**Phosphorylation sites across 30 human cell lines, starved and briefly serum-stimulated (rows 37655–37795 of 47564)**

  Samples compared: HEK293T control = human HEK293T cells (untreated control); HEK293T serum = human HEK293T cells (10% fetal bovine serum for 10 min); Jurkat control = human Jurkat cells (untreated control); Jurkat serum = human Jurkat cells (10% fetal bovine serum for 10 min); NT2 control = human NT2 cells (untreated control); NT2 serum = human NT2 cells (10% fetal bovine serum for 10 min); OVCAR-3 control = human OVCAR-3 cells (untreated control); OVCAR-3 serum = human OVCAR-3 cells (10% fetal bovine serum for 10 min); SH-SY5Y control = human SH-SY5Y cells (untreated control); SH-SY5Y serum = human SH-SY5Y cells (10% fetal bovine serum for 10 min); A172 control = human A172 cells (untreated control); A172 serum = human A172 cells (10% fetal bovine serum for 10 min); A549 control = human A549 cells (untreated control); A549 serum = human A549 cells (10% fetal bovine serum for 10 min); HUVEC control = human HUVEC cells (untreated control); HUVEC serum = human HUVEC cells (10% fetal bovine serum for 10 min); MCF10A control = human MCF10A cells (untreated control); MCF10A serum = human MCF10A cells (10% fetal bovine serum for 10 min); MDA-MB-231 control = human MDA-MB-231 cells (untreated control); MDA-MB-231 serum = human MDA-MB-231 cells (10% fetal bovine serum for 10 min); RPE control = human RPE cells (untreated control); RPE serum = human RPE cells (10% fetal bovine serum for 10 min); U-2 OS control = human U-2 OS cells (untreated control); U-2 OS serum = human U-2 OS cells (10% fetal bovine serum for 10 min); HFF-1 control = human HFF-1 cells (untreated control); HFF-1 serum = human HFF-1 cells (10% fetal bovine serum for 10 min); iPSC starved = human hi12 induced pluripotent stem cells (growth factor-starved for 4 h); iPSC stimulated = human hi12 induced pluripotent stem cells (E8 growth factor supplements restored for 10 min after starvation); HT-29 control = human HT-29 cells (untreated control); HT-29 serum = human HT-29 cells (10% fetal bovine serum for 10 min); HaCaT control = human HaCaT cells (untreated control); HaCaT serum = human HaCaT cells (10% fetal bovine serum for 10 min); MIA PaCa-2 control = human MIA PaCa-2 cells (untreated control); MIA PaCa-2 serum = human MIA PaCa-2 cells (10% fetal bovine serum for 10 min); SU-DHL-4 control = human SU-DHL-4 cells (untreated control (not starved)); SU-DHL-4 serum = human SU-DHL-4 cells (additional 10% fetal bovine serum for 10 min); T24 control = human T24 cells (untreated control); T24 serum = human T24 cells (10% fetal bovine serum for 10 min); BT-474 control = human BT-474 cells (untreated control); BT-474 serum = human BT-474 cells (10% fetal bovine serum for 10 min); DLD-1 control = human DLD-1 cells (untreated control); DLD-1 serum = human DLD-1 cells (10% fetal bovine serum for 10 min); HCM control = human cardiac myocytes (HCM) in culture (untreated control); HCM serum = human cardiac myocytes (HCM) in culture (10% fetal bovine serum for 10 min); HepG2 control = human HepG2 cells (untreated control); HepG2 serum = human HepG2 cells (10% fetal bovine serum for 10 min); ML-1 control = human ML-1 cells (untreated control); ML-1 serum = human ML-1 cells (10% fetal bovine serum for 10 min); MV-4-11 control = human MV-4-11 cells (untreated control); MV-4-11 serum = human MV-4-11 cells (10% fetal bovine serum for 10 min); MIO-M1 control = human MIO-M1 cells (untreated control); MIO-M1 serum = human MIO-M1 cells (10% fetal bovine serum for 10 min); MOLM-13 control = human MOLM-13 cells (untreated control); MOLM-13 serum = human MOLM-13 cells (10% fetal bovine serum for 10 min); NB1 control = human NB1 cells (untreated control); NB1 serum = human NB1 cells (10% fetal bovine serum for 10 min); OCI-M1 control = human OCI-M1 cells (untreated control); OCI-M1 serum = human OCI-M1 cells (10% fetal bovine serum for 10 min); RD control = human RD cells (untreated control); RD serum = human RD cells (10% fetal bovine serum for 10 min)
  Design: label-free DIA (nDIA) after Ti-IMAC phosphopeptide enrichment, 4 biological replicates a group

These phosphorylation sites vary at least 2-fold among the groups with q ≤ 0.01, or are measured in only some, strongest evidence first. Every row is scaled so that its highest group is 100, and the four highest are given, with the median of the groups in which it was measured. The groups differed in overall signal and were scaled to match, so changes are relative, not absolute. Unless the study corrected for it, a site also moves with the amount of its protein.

gene,residue,accession,levels
DNMBP,S1429,Q6XZF7,"HEK293T control (100), HEK293T serum (1)"
KCNJ2,T347,P63252,"DLD-1 control (100), DLD-1 serum (40), ML-1 control (38), SH-SY5Y serum (18), median of 6 (18)"
CRYBG3,T253,Q68DQ2,"HCM control (100), HCM serum (55), DLD-1 control (37), OVCAR-3 serum (35), median of 12 (17)"
ARHGEF2,Y241,Q92974,"Jurkat serum (100), MOLM-13 serum (76), MOLM-13 control (57), SU-DHL-4 control (51), median of 10 (31)"
ATXN2L,S335,Q8WWM7,"OVCAR-3 serum (100), NT2 control (85), HT-29 control (76), T24 serum (68), median of 18 (29)"
TJP1,S1298,Q07157,"NT2 serum (100), DLD-1 control (65), iPSC stimulated (56), NT2 control (52), median of 10 (33)"
DHRS2,S86,Q13268,"HepG2 serum (100), HepG2 control (83), U-2 OS control (10), U-2 OS serum (8)"
ARHGAP39,S284,Q9C0H5,"OVCAR-3 serum (100), OVCAR-3 control (2)"
PHIP,S1548,Q8WWQ0,"BT-474 serum (100), OVCAR-3 control (86), OVCAR-3 serum (75), HaCaT serum (50), median of 18 (33)"
HSP90AA1,S505,P07900,"Jurkat control (100), Jurkat serum (53), MV-4-11 control (25), MV-4-11 serum (16), median of 8 (12)"
ZNF107,T71,Q9UII5,"iPSC starved (100), iPSC stimulated (85), BT-474 control (54), OCI-M1 control (53), median of 14 (34)"
ID1,S36,P41134,"MCF10A serum (100), RD control (75), MCF10A control (69), RD serum (53), median of 6 (53)"
BCOR,S1047,Q6W2J9,"MV-4-11 serum (100), MV-4-11 control (68), MOLM-13 control (66), OCI-M1 serum (37), median of 8 (20)"
JADE3,Y112,Q92613,"iPSC stimulated (100), Jurkat serum (90), U-2 OS serum (81), U-2 OS control (60), median of 10 (20)"
FASN,S361,P49327,"MCF10A serum (100), HepG2 serum (88), iPSC stimulated (87), NB1 control (75), median of 26 (45)"
MTSS1,T576,O43312,"NB1 serum (100), NB1 control (2)"
NOTCH2,S1741,Q04721,"RPE serum (100), MIO-M1 serum (35), MIO-M1 control (8), RPE control (2)"
CAMTA1,S1288,Q9Y6Y1,"NB1 serum (100), SH-SY5Y serum (70), BT-474 control (47), BT-474 serum (45), median of 8 (39)"
HSPA9,Y331,P38646,"HepG2 control (100), MCF10A control (95), HUVEC serum (88), ML-1 control (76), median of 16 (19)"
COL14A1,S1664,Q05707,"MIO-M1 control (100), MIO-M1 serum (95), ML-1 serum (29), ML-1 control (23), median of 6 (23)"
CPEB1,S182,Q9BZB8,"NT2 serum (100), MIO-M1 serum (86), NT2 control (7), MIO-M1 control (4)"
PHF2,T541,O75151,"HepG2 serum (100), HepG2 control (2)"
ZC3H4,S1286,Q9UPT8,"SU-DHL-4 serum (100), iPSC stimulated (55), SU-DHL-4 control (43), SH-SY5Y serum (22), median of 10 (15)"
SHROOM3,S765,Q8TF72,"DLD-1 serum (100), OVCAR-3 serum (78), ML-1 serum (72), DLD-1 control (60), median of 8 (29)"
MAP1S,S643,Q66K74,"MIA PaCa-2 control (100), T24 serum (51), SH-SY5Y serum (45), SH-SY5Y control (29), median of 12 (19)"
PTK2B,S593,Q14289,"SU-DHL-4 control (100), SU-DHL-4 serum (4)"
RFC1,T245,P35251,"DLD-1 control (100), MCF10A control (24), DLD-1 serum (7), MCF10A serum (3)"
KANK2,T362,Q63ZY3,"HCM serum (100), HFF-1 control (49), RPE control (29), RPE serum (13), median of 10 (7)"
AGFG1,S146,P52594,"HFF-1 serum (100), HFF-1 control (3)"
ERICH5,S58,Q6P6B1,"iPSC stimulated (100), iPSC starved (2)"
APOO,Y43,Q9BUR5,"Jurkat control (100), Jurkat serum (4)"
FUBP1,S52,Q96AE4,"U-2 OS serum (100), MV-4-11 control (95), SH-SY5Y serum (70), T24 serum (69), median of 22 (37)"
HMGCS1,S324,Q01581,"Jurkat serum (100), Jurkat control (93), OCI-M1 control (46), OCI-M1 serum (40), median of 6 (40)"
MTCL1,Y544,Q9Y4B5,"U-2 OS control (100), U-2 OS serum (3)"
NELFE,S49,P18615,"MV-4-11 control (100), A172 serum (85), MV-4-11 serum (76), SU-DHL-4 serum (55), median of 10 (19)"
NUFIP2,S655,Q7Z417,"BT-474 serum (100), BT-474 control (92), iPSC stimulated (80), OCI-M1 serum (70), median of 12 (47)"
PPA1,S54,Q15181,"MCF10A control (100), SU-DHL-4 serum (91), DLD-1 control (72), MCF10A serum (57), median of 10 (39)"
JMJD1C,S1982,Q15652,"MOLM-13 serum (100), NT2 serum (88), NT2 control (86), MOLM-13 control (73), median of 14 (40)"
TMEM200C,S301,A6NKL6,"U-2 OS control (100), U-2 OS serum (54), ML-1 serum (31), ML-1 control (19), median of 6 (19)"
IGF2BP2,T309,Q9Y6M1,"MIA PaCa-2 serum (100), HepG2 control (86), MIA PaCa-2 control (6), HepG2 serum (2)"
FLNB,S484,O75369,"HUVEC control (100), HUVEC serum (80), MCF10A control (10), MCF10A serum (4)"
TLE4,T340,Q04727,"HFF-1 control (100), HFF-1 serum (3)"
NDC1,S445,Q9BTX1,"Jurkat serum (100), MOLM-13 control (96), MOLM-13 serum (90), OCI-M1 control (85), median of 22 (23)"
SPEG,S2015,Q15772,"A172 serum (100), HCM serum (99), RD control (82), MIO-M1 serum (55), median of 12 (32)"
SEC16A,S766,O15027,"BT-474 control (100), BT-474 serum (60), RD serum (3), RD control (2)"
PRKAR2A,S205,P13861,"MOLM-13 serum (100), MOLM-13 control (71), OCI-M1 serum (46), OCI-M1 control (43), median of 6 (43)"
PARD3B,T1019,Q8TEW8,"OVCAR-3 control (100), A172 serum (12), A172 control (6), OVCAR-3 serum (4)"
ZHX2,T439,Q9Y6X8,"MIO-M1 serum (100), HFF-1 serum (80), OVCAR-3 serum (77), MIO-M1 control (41), median of 6 (41)"
ARRDC1-AS1,S71,Q9H2J1,"Jurkat serum (100), Jurkat control (69), OCI-M1 control (16), OCI-M1 serum (3)"
PLEKHA7,S565,Q6IQ23,"HaCaT control (100), BT-474 serum (27), HaCaT serum (24), BT-474 control (8)"
RPAP2,S433,Q8IXW5,"HEK293T serum (100), HEK293T control (79), OCI-M1 control (54), MV-4-11 control (42), median of 20 (32)"
IKZF1,S442,Q13422,"SU-DHL-4 serum (100), SU-DHL-4 control (89), Jurkat control (26), Jurkat serum (3)"
FAM83E,S319,Q2M2I3,"BT-474 control (100), BT-474 serum (100), HT-29 control (16), HT-29 serum (13)"
BOC,S968,Q9BWV1,"OVCAR-3 control (100), OVCAR-3 serum (74), RD control (20), RD serum (19)"
ALMS1,S2105,Q8TCU4,"Jurkat control (100), Jurkat serum (74), SU-DHL-4 control (53), U-2 OS serum (53), median of 12 (32)"
ZFP36L1,T117,Q07352,"HaCaT control (100), HaCaT serum (91), HFF-1 serum (75), MCF10A serum (50), median of 12 (37)"
NFATC4,S73,Q14934,"HFF-1 control (100), HFF-1 serum (66), HCM control (14), HCM serum (13), median of 6 (13)"
RBM10,Y694,P98175,"HaCaT serum (100), HaCaT control (84), MCF10A control (77), MCF10A serum (64), median of 10 (30)"
SP4,S767,Q02446,"Jurkat serum (100), Jurkat control (2)"
ANXA2,S89,P07355,"HFF-1 control (100), HaCaT control (84), OVCAR-3 control (81), HFF-1 serum (74), median of 24 (39)"
MAP2,S1798,P11137,"RD control (100), RD serum (74), NB1 control (55), NB1 serum (52), median of 10 (36)"
SLTM,S421,Q9NWH9,"NT2 serum (100), SU-DHL-4 control (41), SU-DHL-4 serum (36), NT2 control (35), median of 8 (26)"
FLNB,T709,O75369,"MDA-MB-231 serum (100), MDA-MB-231 control (91), OVCAR-3 serum (71), OVCAR-3 control (67), median of 6 (67)"
CEP162,T176,Q5TB80,"U-2 OS serum (100), OCI-M1 serum (54), OVCAR-3 serum (47), MDA-MB-231 serum (46), median of 18 (20)"
C2orf49,S91,Q9BVC5,"RD serum (100), RD control (76), SH-SY5Y serum (66), OVCAR-3 control (29), median of 6 (29)"
RASAL2,S1091,Q9UJF2,"ML-1 control (100), ML-1 serum (89), A549 serum (89), A549 control (78), median of 12 (44)"
MICAL3,S502,Q7RTP6,"MIO-M1 control (100), ML-1 serum (96), MIO-M1 serum (72), RPE serum (71), median of 18 (34)"
ARID3A,S88,Q99856,"MOLM-13 serum (100), MOLM-13 control (98), iPSC stimulated (77), HepG2 control (57), median of 12 (28)"
RFX2,S714,P48378,"RD control (100), RD serum (88), HaCaT serum (12), HaCaT control (4)"
SYNPO2L,S421,Q9H987,"RD serum (100), RD control (84), HFF-1 control (20), HFF-1 serum (17), median of 6 (17)"
EXPH5,S894,Q8NEV8,"HT-29 serum (100), HaCaT serum (37), BT-474 control (36), DLD-1 control (32), median of 10 (28)"
TC2N,S208,Q8N9U0,"BT-474 control (100), BT-474 serum (63), OVCAR-3 control (20), OVCAR-3 serum (7)"
PPFIA3,S737,O75145,"HT-29 control (100), BT-474 control (74), ML-1 control (73), HT-29 serum (36), median of 10 (26)"
CSDE1,T677,O75534,"BT-474 control (100), BT-474 serum (44), NB1 serum (6), NB1 control (2)"
NLRP1,Y157,Q9C000,"T24 serum (100), T24 control (2)"
TACC1,S4,O75410,"HCM serum (100), DLD-1 serum (90), RPE serum (56), MOLM-13 serum (50), median of 26 (25)"
SPTBN1,Y347,Q01082,"HCM serum (100), HCM control (84), HepG2 control (39), A172 serum (38), median of 12 (17)"
FERMT2,S666,Q96AC1,"U-2 OS serum (100), iPSC stimulated (49), NT2 serum (35), U-2 OS control (34), median of 16 (23)"
AKAP13,S441,Q12802,"ML-1 serum (100), ML-1 control (26), OVCAR-3 control (15), OVCAR-3 serum (14), median of 6 (14)"
CARMIL2,T1255,Q6F5E8,"MIO-M1 serum (100), RPE serum (19), MIO-M1 control (14), RPE control (3)"
AHNAK2,T228,Q8IVF2,"HaCaT control (100), HaCaT serum (72), MIA PaCa-2 control (37), MIA PaCa-2 serum (20), median of 10 (9)"
ARHGAP11A,S340,Q6P4F7,"T24 serum (100), Jurkat serum (53), Jurkat control (44), T24 control (3)"
CDCA2,T412,Q69YH5,"DLD-1 control (100), MOLM-13 serum (55), DLD-1 serum (53), NT2 serum (21), median of 16 (10)"
YTHDC2,S1269,Q9H6S0,"DLD-1 control (100), DLD-1 serum (90), HUVEC control (68), MV-4-11 control (51), median of 18 (23)"
PPM1F,S442,P49593,"MIA PaCa-2 serum (100), MIA PaCa-2 control (42), U-2 OS control (24), U-2 OS serum (22), median of 12 (12)"
GPR155,S862,Q7Z3F1,"NB1 serum (100), Jurkat serum (66), Jurkat control (37), NB1 control (4)"
ARHGAP28,S36,Q9P2N2,"NT2 serum (100), U-2 OS control (72), HCM control (71), iPSC stimulated (55), median of 12 (26)"
PPWD1,T59,Q96BP3,"RD control (100), RD serum (60), MOLM-13 control (52), MOLM-13 serum (24), median of 6 (24)"
PRRC2C,Y17,Q9Y520,"MOLM-13 control (100), MV-4-11 serum (71), SU-DHL-4 control (68), SU-DHL-4 serum (61), median of 12 (48)"
ACOX3,T281,O15254,"MCF10A control (100), HUVEC serum (73), HUVEC control (65), MV-4-11 control (34), median of 12 (19)"
RBBP8NL,S254,Q8NC74,"BT-474 control (100), OVCAR-3 serum (43), BT-474 serum (42), HT-29 control (31), median of 8 (24)"
HCLS1,Y198,P14317,"SU-DHL-4 control (100), SU-DHL-4 serum (93), MV-4-11 serum (92), MV-4-11 control (90), median of 6 (90)"
CLCC1,Y531,Q96S66,"HUVEC control (100), HepG2 control (25), DLD-1 serum (14), HepG2 serum (14), median of 8 (13)"
MYO18B,S2226,Q8IUG5,"U-2 OS control (100), OCI-M1 control (73), OCI-M1 serum (50), RD control (30), median of 6 (30)"
ZNF425,S83,Q6IV72,"BT-474 control (100), BT-474 serum (3)"
HIVEP2,Y519,P31629,"HCM serum (100), HT-29 control (39), HCM control (7), HT-29 serum (3)"
MAP2K1,S72,Q02750,"MOLM-13 serum (100), MOLM-13 control (60), OCI-M1 serum (11), OCI-M1 control (4)"
TMCC1,S64,O94876,"OVCAR-3 serum (100), U-2 OS serum (48), OVCAR-3 control (33), RPE serum (31), median of 6 (31)"
ZBED5,T182,Q49AG3,"OVCAR-3 control (100), DLD-1 serum (70), OVCAR-3 serum (67), DLD-1 control (48), median of 8 (45)"
PHLDB1,S188,Q86UU1,"HCM serum (100), MIO-M1 serum (89), HUVEC serum (77), A172 control (58), median of 16 (30)"
ANXA4,Y165,P09525,"A549 control (100), MCF10A serum (92), A549 serum (61), MCF10A control (3)"
BCAR1,T269,P56945,"iPSC starved (100), MDA-MB-231 serum (92), iPSC stimulated (69), RD serum (67), median of 12 (25)"
ZMYM4,S1244,Q5VZL5,"NT2 serum (100), NT2 control (2)"
IL18,S133,Q14116,"MCF10A serum (100), MCF10A control (96), HaCaT serum (79), U-2 OS control (51), median of 14 (18)"
PHRF1,S568,Q9P1Y6,"HEK293T control (100), HaCaT control (84), OCI-M1 serum (73), DLD-1 control (72), median of 16 (33)"
AURKC,Y205,Q9UQB9,"BT-474 serum (100), BT-474 control (22), RD control (17), RD serum (1)"
SRSF11,S212,Q05519,"iPSC starved (100), iPSC stimulated (81), MIA PaCa-2 serum (39), HEK293T serum (34), median of 8 (33)"
NUDCD1,T387,Q96RS6,"SH-SY5Y control (100), SH-SY5Y serum (2)"
PNKP,S126,Q96T60,"MV-4-11 control (100), MV-4-11 serum (98), OCI-M1 control (92), BT-474 control (91), median of 20 (56)"
GJB1,S258,P08034,"HepG2 control (100), HepG2 serum (96), HT-29 serum (15), HT-29 control (15)"
SAMD1,T421,Q6SPF0,"Jurkat control (100), Jurkat serum (3)"
POMP,S101,Q9Y244,"HT-29 control (100), HT-29 serum (44), HCM control (13), HCM serum (11), median of 8 (9)"
ZMIZ2,T592,Q8NF64,"MIO-M1 serum (100), HaCaT serum (100), MIA PaCa-2 serum (49), T24 serum (44), median of 18 (20)"
BCKDK,S31,O14874,"HepG2 control (100), HepG2 serum (95), HCM control (87), ML-1 serum (86), median of 60 (48)"
IKBKG,S376,Q9Y6K9,"DLD-1 serum (100), HUVEC serum (27), DLD-1 control (8), HUVEC control (2)"
PUM1,S183,Q14671,"NT2 serum (100), MOLM-13 control (98), HT-29 control (42), MIA PaCa-2 control (17), median of 10 (12)"
GCN1,T1022,Q92616,"SU-DHL-4 control (100), SU-DHL-4 serum (83), ML-1 control (5), ML-1 serum (2)"
KIF1A,S430,Q12756,"iPSC stimulated (100), RD serum (85), RD control (62), BT-474 serum (48), median of 14 (23)"
CDC42BPA,S1616,Q5VT25,"HFF-1 control (100), RD control (64), SH-SY5Y control (60), HFF-1 serum (57), median of 10 (49)"
INCENP,T161,Q9NQS7,"RD serum (100), BT-474 serum (89), BT-474 control (77), RD control (68), median of 10 (52)"
SEPSECS,S14,Q9HD40,"RD control (100), OCI-M1 control (97), OCI-M1 serum (91), RD serum (83), median of 10 (65)"
RANBP9,Y474,Q96S59,"A172 serum (100), BT-474 serum (57), RPE serum (53), NB1 serum (52), median of 12 (23)"
TBC1D13,S91,Q9NVG8,"RD control (100), iPSC starved (35), iPSC stimulated (33), RD serum (28), median of 16 (13)"
BSN,S1767,Q9UPA5,"NB1 control (100), NB1 serum (73), SH-SY5Y control (10), Jurkat control (8), median of 6 (8)"
RTN2,S116,O75298,"SH-SY5Y serum (100), SH-SY5Y control (3)"
FLG,S2020,P20930,"OVCAR-3 serum (100), OVCAR-3 control (84), HaCaT control (14), HaCaT serum (12)"
SIT1,S80,Q9Y3P8,"Jurkat serum (100), Jurkat control (63), SU-DHL-4 serum (25), SU-DHL-4 control (4)"
KCNH2,S906,Q12809,"NB1 control (100), NB1 serum (67), SH-SY5Y serum (59), SH-SY5Y control (50), median of 6 (50)"
GATA6,T515,Q92908,"DLD-1 serum (100), DLD-1 control (72), HCM serum (24), HCM control (10)"
RPL4,T62,P36578,"OCI-M1 serum (100), OCI-M1 control (98), iPSC starved (31), HUVEC serum (14), median of 6 (14)"
PIKFYVE,S352,Q9Y2I7,"MIO-M1 control (100), HCM control (90), MIO-M1 serum (74), MOLM-13 control (64), median of 14 (36)"
HSPG2,S4306,P98160,"HUVEC control (100), OCI-M1 serum (94), OCI-M1 control (93), HFF-1 control (54), median of 8 (52)"
SPTAN1,S419,Q13813,"HUVEC serum (100), HUVEC control (28), U-2 OS control (8), U-2 OS serum (1)"
CASP1,S149,P29466,"MCF10A control (100), MCF10A serum (66), MOLM-13 serum (59), HCM serum (50), median of 10 (32)"
TMEM238,S13,C9JI98,"DLD-1 control (100), DLD-1 serum (85), A549 control (38), A549 serum (2)"
UNC13D,S1029,Q70J99,"MV-4-11 control (100), MV-4-11 serum (86), A172 control (63), OCI-M1 control (22), median of 8 (16)"
TCAF2,S478,A6NFQ2,"ML-1 serum (100), NB1 serum (28), NB1 control (8), ML-1 control (5)"
KIAA1328,S68,Q86T90,"HCM control (100), HCM serum (57), DLD-1 serum (8), SU-DHL-4 control (7), median of 6 (7)"
PROSER2,S31,Q86WR7,"OVCAR-3 serum (100), OVCAR-3 control (56), MCF10A serum (52), T24 serum (42), median of 12 (29)"
PRRC2C,S1233,Q9Y520,"HCM serum (100), MIO-M1 serum (55), OVCAR-3 serum (45), MV-4-11 serum (41), median of 12 (38)"
TLR8,S298,Q9NR97,"HCM control (100), BT-474 control (57), T24 control (48), T24 serum (44), median of 6 (44)"